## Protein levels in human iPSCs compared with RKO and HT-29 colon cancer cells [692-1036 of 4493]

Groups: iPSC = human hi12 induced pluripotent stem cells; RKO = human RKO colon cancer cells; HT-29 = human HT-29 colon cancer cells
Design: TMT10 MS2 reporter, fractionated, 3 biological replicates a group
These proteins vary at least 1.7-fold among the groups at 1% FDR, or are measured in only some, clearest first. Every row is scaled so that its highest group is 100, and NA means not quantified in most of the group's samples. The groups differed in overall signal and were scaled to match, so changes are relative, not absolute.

| Symbol | Accession | iPSC | RKO | HT-29 |
| --- | --- | --- | --- | --- |
| CBR3 | O75828 | 36 | 100 | 8 |
| KDM5B | Q9UGL1 | 100 | 17 | 33 |
| FAM83F | Q8NEG4 | 29 | 100 | 7 |
| TNFRSF10A | O00220 | 19 | 100 | 15 |
| WWC3 | Q9ULE0 | 100 | NA | 8 |
| AP1S2 | P56377 | 100 | 57 | 7 |
| RAB8B | Q92930 | 100 | 64 | 13 |
| PVR | P15151 | 18 | 45 | 100 |
| PRODH | O43272 | 100 | 13 | 19 |
| FHDC1 | Q9C0D6 | 100 | 13 | 28 |
| AHSA1 | O95433 | 24 | 100 | 18 |
| SFRP2 | Q96HF1 | 100 | 14 | 14 |
| MMS22L | Q6ZRQ5 | 39 | 100 | 9 |
| JUN | P05412 | 12 | 100 | 18 |
| CAT | P04040 | 18 | 31 | 100 |
| PHLDA1 | Q8WV24 | 14 | 100 | 19 |
| SCD | O00767 | 100 | 20 | 19 |
| CAMK1 | Q14012 | 16 | 100 | 8 |
| THEM4 | Q5T1C6 | 14 | 100 | 43 |
| LRG1 | P02750 | 45 | 17 | 100 |
| ASPH | Q12797 | 21 | 63 | 100 |
| LAMA1 | P25391 | 100 | 7 | 9 |
| FRAS1 | Q86XX4 | 100 | 18 | 54 |
| PLIN4 | Q96Q06 | 23 | 17 | 100 |
| MLLT3 | P42568 | 13 | 15 | 100 |
| RAB17 | Q9H0T7 | 100 | 10 | 16 |
| CLU | P10909 | 100 | 22 | 15 |
| ZKSCAN1 | P17029 | 14 | 100 | 71 |
| PLEKHA7 | Q6IQ23 | 45 | 13 | 100 |
| S100A14 | Q9HCY8 | 9 | 9 | 100 |
| SUPT3H | O75486 | 72 | 6 | 100 |
| TJP3 | O95049 | 37 | 14 | 100 |
| DGKH | Q86XP1 | 18 | 41 | 100 |
| TBC1D17 | Q9HA65 | 100 | 16 | 45 |
| ROBO1 | Q9Y6N7 | 100 | 29 | 16 |
| GPX4 | P36969 | 100 | 16 | 79 |
| TNIK | Q9UKE5 | 100 | 19 | 50 |
| GAMT | Q14353 | 100 | 8 | 20 |
| CDC42EP4 | Q9H3Q1 | 34 | 18 | 100 |
| KMT2A | Q03164 | 65 | 22 | 100 |
| MBOAT2 | Q6ZWT7 | 17 | 100 | 13 |
| PUDP | Q08623 | 22 | 100 | 13 |
| PMS2 | P54278 | 100 | 14 | 78 |
| GPX8 | Q8TED1 | 100 | 51 | 11 |
| CNMD | O75829 | 100 | 13 | 29 |
| IGF2BP3 | O00425 | 100 | 21 | 59 |
| PBXIP1 | Q96AQ6 | 100 | 20 | 58 |
| GNB1L | Q9BYB4 | 23 | 18 | 100 |
| ARHGEF28 | Q8N1W1 | 15 | 100 | 57 |
| EIF2AK4 | Q9P2K8 | 100 | 85 | 17 |
| CHST4 | Q8NCG5 | 100 | 13 | 25 |
| ARHGAP23 | Q9P227 | 40 | 21 | 100 |
| SQOR | Q9Y6N5 | 15 | 50 | 100 |
| VRTN | Q9H8Y1 | 100 | 9 | 12 |
| ODC1 | P11926 | 10 | 100 | 34 |
| MICA | Q29983 | 18 | 100 | 56 |
| RCC2 | Q9P258 | 100 | 22 | 56 |
| FNBP1L | Q5T0N5 | 100 | 20 | 37 |
| IGSF1 | Q8N6C5 | 100 | 13 | 17 |
| ASL | P04424 | 30 | 22 | 100 |
| DNM3 | Q9UQ16 | 100 | 43 | 4 |
| MDM4 | O15151 | 25 | 100 | 11 |
| COL7A1 | Q02388 | 9 | 100 | 19 |
| EGFR | P00533 | 22 | 32 | 100 |
| DTNBP1 | Q96EV8 | 10 | 100 | 19 |
| SPAG1 | Q07617 | 18 | 100 | 81 |
| PLAU | P00749 | 14 | 100 | 14 |
| GATD1 | Q8NB37 | 23 | 16 | 100 |
| ANXA2/ANXA2P2 | P07355 | 23 | 32 | 100 |
| IPO8 | O15397 | 31 | 100 | 19 |
| SFXN3 | Q9BWM7 | 16 | 65 | 100 |
| SMAP2 | Q8WU79 | 19 | 100 | 53 |
| ORM2/ORM1 | P19652 | 100 | 8 | 7 |
| HSPB8 | Q9UJY1 | 100 | 11 | 16 |
| FABP1 | P07148 | 10 | 10 | 100 |
| ZNF649 | Q9BS31 | 100 | 14 | 18 |
| RABGAP1L | B7ZAP0 | 100 | 18 | 62 |
| AP1S1 | P61966 | 14 | 100 | 20 |
| TEX264 | Q9Y6I9 | 14 | 100 | 34 |
| TRAPPC6A | O75865 | 61 | 11 | 100 |
| FTL | P02792 | 100 | 27 | 17 |
| CTNNA1 | P35221 | 60 | 23 | 100 |
| SMYD2 | Q9NRG4 | 17 | 100 | 71 |
| LGALS8 | O00214 | 18 | 100 | 29 |
| SOX9 | P48436 | 21 | 7 | 100 |
| ROR2 | Q01974 | 100 | 14 | 16 |
| PHLDA2 | Q53GA4 | 13 | 45 | 100 |
| RERE | Q9P2R6 | 100 | 14 | 85 |
| ARAP3 | Q8WWN8 | 100 | 93 | 6 |
| PXDN | Q92626 | 100 | 23 | 21 |
| SH3BGRL3 | Q9H299 | 18 | 26 | 100 |
| ACSM3 | Q53FZ2 | 15 | 11 | 100 |
| SMPDL3B | Q92485 | 100 | 17 | 42 |
| TXN | P10599 | 22 | 34 | 100 |
| LRATD2 | Q96KN1 | 23 | 16 | 100 |
| TTC39C | Q8N584 | 100 | 51 | 17 |
| TBL2 | Q9Y4P3 | 22 | 45 | 100 |
| INF2 | Q27J81 | 21 | 48 | 100 |
| TRADD | Q15628 | 11 | 72 | 100 |
| ETFA | P13804 | 21 | 28 | 100 |
| GPRIN1 | Q7Z2K8 | 55 | 100 | 22 |
| RPS6KA4 | O75676 | 23 | 57 | 100 |
| MBD2 | Q9UBB5 | 11 | 100 | 88 |
| RESF1 | Q9HCM1 | 100 | 57 | 15 |
| GLIPR2 | Q9H4G4 | 100 | 10 | 22 |
| AZGP1 | P25311 | 38 | 15 | 100 |
| NACA | Q13765 | 20 | 100 | 14 |
| CGAS | Q8N884 | 23 | 100 | 31 |
| WWTR1 | Q9GZV5 | 91 | 100 | 14 |
| TRIOBP | Q9H2D6 | 82 | 19 | 100 |
| CD59 | P13987 | 18 | 47 | 100 |
| SOX11 | P35716 | 100 | 12 | 16 |
| SCRN3 | Q0VDG4 | 14 | 62 | 100 |
| TUBB4A | P04350 | 100 | 15 | 18 |
| THY1 | P04216 | 100 | 9 | 14 |
| ARID3A | Q99856 | 100 | 28 | 18 |
| IFIT5 | Q13325 | 15 | 100 | 18 |
| NXN | Q6DKJ4 | 100 | 20 | 90 |
| RAI1 | Q7Z5J4 | 15 | 54 | 100 |
| CNN2 | Q99439 | 100 | 23 | 75 |
| CYB5R2 | Q6BCY4 | 100 | 13 | 14 |
| ATG10 | Q9H0Y0 | 100 | 59 | 7 |
| HMGN1 | P05114 | 21 | 100 | 24 |
| PARP4 | Q9UKK3 | 21 | 36 | 100 |
| RANBP6 | O60518 | 30 | 100 | 17 |
| MYO1D | O94832 | 51 | 21 | 100 |
| ITGA5 | P08648 | 47 | 100 | 12 |
| BOLA3 | Q53S33 | 21 | 100 | 9 |
| THG1L | Q9NWX6 | 39 | 13 | 100 |
| B3GAT3 | O94766 | 14 | 16 | 100 |
| AK1 | P00568 | 22 | 100 | 56 |
| KIF5A | Q12840 | 100 | 19 | 45 |
| ERCC3 | P19447 | 23 | 100 | 16 |
| PEG10 | Q86TG7 | 100 | 5 | 7 |
| BLMH | Q13867 | 51 | 100 | 22 |
| PDLIM4 | P50479 | 100 | 16 | 47 |
| SHANK1 | Q9Y566 | 16 | 100 | 16 |
| ADAM9 | Q13443 | 20 | 46 | 100 |
| GRIP1 | Q9Y3R0 | 100 | 26 | 14 |
| MID1 | O15344 | 100 | 15 | 32 |
| TMEM115 | Q12893 | 9 | 100 | 4 |
| GALT | P07902 | 100 | 17 | 62 |
| LNPEP | Q9UIQ6 | 22 | 100 | 60 |
| TRIP6 | Q15654 | 76 | 100 | 19 |
| PIR | O00625 | 83 | 20 | 100 |
| WBP2 | Q969T9 | 100 | 81 | 21 |
| PHLDB1 | Q86UU1 | 74 | 23 | 100 |
| NAB2 | Q15742 | 34 | 100 | 17 |
| CCNYL1 | Q8N7R7 | 100 | 10 | 27 |
| NUDT11 | Q96G61 | 100 | 20 | 25 |
| EGLN1 | Q9GZT9 | 20 | 100 | 65 |
| TUBB2A | Q13885 | 100 | 16 | 15 |
| SSR1 | P43307 | 25 | 100 | 10 |
| EML1 | O00423 | 100 | 13 | 30 |
| TMT1B | Q6UX53 | 19 | 100 | 82 |
| AIFM2 | Q9BRQ8 | 19 | 100 | 39 |
| FOXO1 | Q12778 | 100 | 20 | 57 |
| YWHAB | P31946 | 41 | 22 | 100 |
| SOX4 | Q06945 | 100 | 16 | 35 |
| ATP1A2 | P50993 | 100 | 18 | 6 |
| VPS13D | Q5THJ4 | 34 | 10 | 100 |
| MAGI1 | Q96QZ7 | 100 | 23 | 29 |
| FGD6 | Q6ZV73 | 89 | 15 | 100 |
| CTH | P32929 | 100 | 20 | 30 |
| PLCXD1 | Q9NUJ7 | 100 | 19 | 16 |
| BHLHE40/BHLHE41 | O14503 | 14 | 100 | 52 |
| PCYOX1L | Q8NBM8 | 100 | 14 | 16 |
| MAP2K6 | P52564 | 100 | 11 | 23 |
| AKAP7 | Q9P0M2 | 100 | 11 | 78 |
| CIBAR1 | A1XBS5 | 21 | 100 | 10 |
| CASP4 | P49662 | 22 | 100 | 64 |
| TDRD7 | Q8NHU6 | 15 | 100 | 32 |
| SLC12A7 | Q9Y666 | 27 | 22 | 100 |
| ID1 | P41134 | 96 | 17 | 100 |
| PARVB | Q9HBI1 | 40 | 100 | 19 |
| RIPOR1 | Q6ZS17 | 12 | 100 | 38 |
| PCCA | P05165 | 100 | 23 | 89 |
| EXOSC5 | Q9NQT4 | 31 | 100 | 18 |
| DHCR7 | Q9UBM7 | 70 | 22 | 100 |
| SDHAF2 | Q9NX18 | 18 | 33 | 100 |
| ZMYM2 | Q9UBW7 | 100 | 22 | 54 |
| ZC4H2 | Q9NQZ6 | 100 | 44 | 15 |
| HSBP1 | O75506 | 20 | 100 | 11 |
| NFKBIB | Q15653 | 17 | 34 | 100 |
| DZIP3 | Q86Y13 | 100 | 15 | 27 |
| DECR1 | Q16698 | 22 | 100 | 29 |
| LSM1 | O15116 | 55 | 100 | 17 |
| HSPA1B/HSPA1A | P0DMV9 | 25 | 100 | 97 |
| PLA2G4A | P47712 | 19 | 29 | 100 |
| STK39 | Q9UEW8 | 21 | 33 | 100 |
| CARHSP1 | Q9Y2V2 | 100 | 16 | 57 |
| ALDOC | P09972 | 100 | 22 | 28 |
| NCOR1 | O75376 | 58 | 20 | 100 |
| ZNF195 | O14628 | 100 | 15 | 35 |
| NDUFA12 | Q9UI09 | 27 | 100 | 17 |
| S100A16 | Q96FQ6 | 15 | 100 | 37 |
| KDM2B | Q8NHM5 | 100 | 32 | 20 |
| FAM83H | Q6ZRV2 | 24 | 100 | 61 |
| BEND5 | Q7L4P6 | 18 | 100 | 36 |
| SNAPC1 | Q16533 | 35 | 100 | 13 |
| MSANTD3 | Q96H12 | 48 | 100 | 8 |
| ACSL1 | P33121 | 23 | 100 | 65 |
| MAP7 | Q14244 | 62 | 24 | 100 |
| PTGR3 | Q8N4Q0 | 16 | 100 | 58 |
| CAPRIN2 | Q6IMN6 | 19 | 100 | 18 |
| OSBPL10 | Q9BXB5 | 100 | 18 | 92 |
| SP140L/SP140 | Q9H930 | 16 | 100 | 23 |
| CKMT1A | P12532 | 100 | 21 | 52 |
| GPRASP2 | Q96D09 | 100 | 10 | 72 |
| KIAA1217 | Q5T5P2 | 54 | 21 | 100 |
| KCNAB2 | Q13303 | 15 | 100 | 12 |
| PLCG1 | P19174 | 100 | 56 | 25 |
| ZNF483 | Q8TF39 | 100 | 24 | 42 |
| RFK | Q969G6 | 19 | 100 | 41 |
| HSPH1 | Q92598 | 32 | 26 | 100 |
| GSTM4 | Q03013 | 66 | 100 | 9 |
| HPCAL1/HPCA | P37235 | 15 | 100 | 34 |
| YBX1 | P67809 | 40 | 100 | 20 |
| CMPK1 | P30085 | 26 | 100 | 100 |
| VDAC3 | Q9Y277 | 42 | 100 | 19 |
| GGH | Q92820 | 41 | 100 | 18 |
| NFIA | Q12857 | 14 | 48 | 100 |
| NDRG3 | Q9UGV2 | 46 | 19 | 100 |
| HMBS | P08397 | 47 | 25 | 100 |
| MTHFR | P42898 | 100 | 18 | 69 |
| ZNF462 | Q96JM2 | 100 | 30 | 24 |
| BAIAP2 | Q9UQB8 | 25 | 40 | 100 |
| NT5E | P21589 | 12 | 14 | 100 |
| DDR1 | Q08345 | 75 | 19 | 100 |
| CRAT | P43155 | 18 | 100 | 36 |
| TCF7L2 | Q9NQB0 | 100 | 20 | 61 |
| ISG15 | P05161 | 16 | 100 | 39 |
| JUNB | P17275 | 17 | 96 | 100 |
| TMSB4X | P62328 | 100 | 16 | 48 |
| OAS3 | Q9Y6K5 | 18 | 100 | 54 |
| NCOR2 | Q9Y618 | 69 | 25 | 100 |
| TMEM38B | Q9NVV0 | 19 | 100 | 33 |
| ZNF589 | Q86UQ0 | 100 | 17 | 19 |
| POP1 | Q99575 | 25 | 100 | 49 |
| MTUS1 | Q9ULD2 | 21 | 14 | 100 |
| GOLT1B | Q9Y3E0 | 56 | 19 | 100 |
| GSTO1 | P78417 | 24 | 100 | 57 |
| ASB6 | Q9NWX5 | 21 | 100 | 39 |
| POLR3G | O15318 | 100 | 75 | 19 |
| EPB41L2 | O43491 | 83 | 100 | 25 |
| DUT | P33316 | 95 | 100 | 22 |
| TXNL4A | P83876 | 38 | 100 | 20 |
| MDK | P21741 | 36 | 100 | 22 |
| SEPHS1 | P49903 | 100 | 19 | 33 |
| PSAT1 | Q9Y617 | 100 | 22 | 31 |
| IFIT2 | P09913 | 14 | 100 | 7 |
| IGSF3 | O75054 | 34 | 22 | 100 |
| EXTL3 | O43909 | 100 | 29 | 18 |
| CD55 | P08174 | 24 | 39 | 100 |
| PROM1 | O43490 | 76 | 16 | 100 |
| NADK | O95544 | 99 | 14 | 100 |
| CDC37L1 | Q7L3B6 | 32 | 100 | 22 |
| MST1R | Q04912 | 14 | 18 | 100 |
| RAB32 | Q13637 | 100 | 16 | 66 |
| SERPINH1 | P50454 | 100 | 30 | 25 |
| EXPH5 | Q8NEV8 | 18 | 15 | 100 |
| EPHX2 | P34913 | 100 | 26 | 16 |
| MAPK12 | P53778 | 25 | 100 | 12 |
| EXOG | Q9Y2C4 | 34 | 100 | 19 |
| KDM6A | O15550 | 100 | 17 | 61 |
| TTC9 | Q92623 | 100 | 7 | NA |
| PTBP2 | Q9UKA9 | 100 | 29 | 23 |
| CYFIP2 | Q96F07 | 100 | 99 | 19 |
| PACSIN3 | Q9UKS6 | 100 | 71 | 25 |
| GLS | O94925 | 31 | 100 | 25 |
| ARHGAP26 | Q9UNA1 | 52 | 18 | 100 |
| MARK1 | Q9P0L2 | 100 | 5 | 11 |
| GLCCI1 | Q86VQ1 | 100 | 12 | 67 |
| PDIA5 | Q14554 | 82 | 23 | 100 |
| SIX4 | Q9UIU6 | 100 | 62 | 15 |
| RIPK2 | O43353 | 20 | 100 | 23 |
| MACROH2A1 | O75367 | 21 | 100 | 65 |
| TFRC | P02786 | 23 | 62 | 100 |
| SH3BP4 | Q9P0V3 | 100 | 20 | 60 |
| ADD3 | Q9UEY8 | 60 | 26 | 100 |
| PURA | Q00577 | 15 | 75 | 100 |
| CASP8 | Q14790 | 21 | 100 | 82 |
| SMURF2 | Q9HAU4 | 16 | 100 | 16 |
| EEPD1 | Q7L9B9 | 26 | 15 | 100 |
| PALM | O75781 | 100 | 19 | 24 |
| ENAH | Q8N8S7 | 100 | 40 | 25 |
| STXBP6 | Q8NFX7 | 85 | 22 | 100 |
| ANO10 | Q9NW15 | 100 | 34 | 20 |
| SH3GL3 | Q99963 | 100 | 6 | NA |
| TDG | Q13569 | 75 | 18 | 100 |
| COMMD4 | Q9H0A8 | 17 | 100 | 15 |
| TRMT10A | Q8TBZ6 | 100 | 18 | 71 |
| STK17A | Q9UEE5 | 30 | 100 | 16 |
| RABGGTB | P53611 | 23 | 100 | 16 |
| ZC2HC1A | Q96GY0 | 64 | 100 | 25 |
| ELF1 | P32519 | 20 | 100 | 66 |
| SDCBP | O00560 | 21 | 20 | 100 |
| MAP1A | P78559 | 100 | 24 | 20 |
| SIPA1L3 | O60292 | 26 | 23 | 100 |
| TUSC3 | Q13454 | 100 | 13 | 31 |
| ATP11C | Q8NB49 | 100 | 79 | 23 |
| CCDC8 | Q9H0W5 | 100 | 15 | 23 |
| LNX2 | Q8N448 | 59 | 16 | 100 |
| CBFB | Q13951 | 24 | 100 | 64 |
| CIZ1 | Q9ULV3 | 26 | 100 | 28 |
| TNFAIP2 | Q03169 | 19 | 22 | 100 |
| HP1BP3 | Q5SSJ5 | 26 | 73 | 100 |
| CERT1 | Q9Y5P4 | 49 | 100 | 24 |
| ZHX1 | Q9UKY1 | 15 | 100 | 83 |
| RRP36 | Q96EU6 | 44 | 20 | 100 |
| TRIM24 | O15164 | 100 | 44 | 26 |
| ACADS | P16219 | 16 | 100 | 19 |
| WLS | Q5T9L3 | 6 | 49 | 100 |
| EP300 | Q09472 | 100 | 18 | 51 |
| NAV2 | Q8IVL1 | 100 | 29 | 23 |
| PRCP | P42785 | 100 | 71 | 20 |
| BLOC1S4 | Q9NUP1 | 64 | 13 | 100 |
| PLS1 | Q14651 | 25 | 43 | 100 |
| SIRT5 | Q9NXA8 | 100 | 20 | 75 |
| FERMT1 | Q9BQL6 | 20 | 100 | 45 |
| TAPT1 | Q6NXT6 | 15 | 40 | 100 |
| LCOR | Q96JN0 | 19 | 39 | 100 |
| FAM91A1 | Q658Y4 | 24 | 100 | 81 |
| MYSM1 | Q5VVJ2 | 100 | 25 | 37 |
| GPC3 | P51654 | 100 | 15 | 38 |
| FHIP2A | Q5W0V3 | 26 | 100 | 12 |
| ARMCX5 | Q6P1M9 | 71 | 16 | 100 |
| TERF2IP | Q9NYB0 | 23 | 100 | 23 |
| KIF1A | Q12756 | 100 | 28 | 31 |
| THEM6 | Q8WUY1 | 19 | 100 | 34 |
| CCDC88A | Q3V6T2 | 100 | 54 | 23 |
| ELL2 | O00472 | 26 | 100 | 19 |
| PKP2 | Q99959 | 61 | 27 | 100 |
| SVIP | Q8NHG7 | 22 | 56 | 100 |
| HSD17B7 | P56937 | 100 | 22 | 36 |
| ABHD14B | Q96IU4 | 17 | 87 | 100 |
| TGFB1 | P01137 | 22 | 100 | 24 |
| GALNT1 | Q10472 | 100 | 35 | 25 |
| SEPTIN3 | Q9UH03 | 100 | 78 | 11 |
| SPINT1 | O43278 | 35 | 25 | 100 |
| ENG | P17813 | 21 | 7 | 100 |
| RAB28 | P51157 | 27 | 100 | 9 |
| COPRS | H9KV77 | 61 | 100 | 17 |
| RIPK3 | Q9Y572 | 17 | 16 | 100 |
| UVRAG | Q9P2Y5 | 26 | 17 | 100 |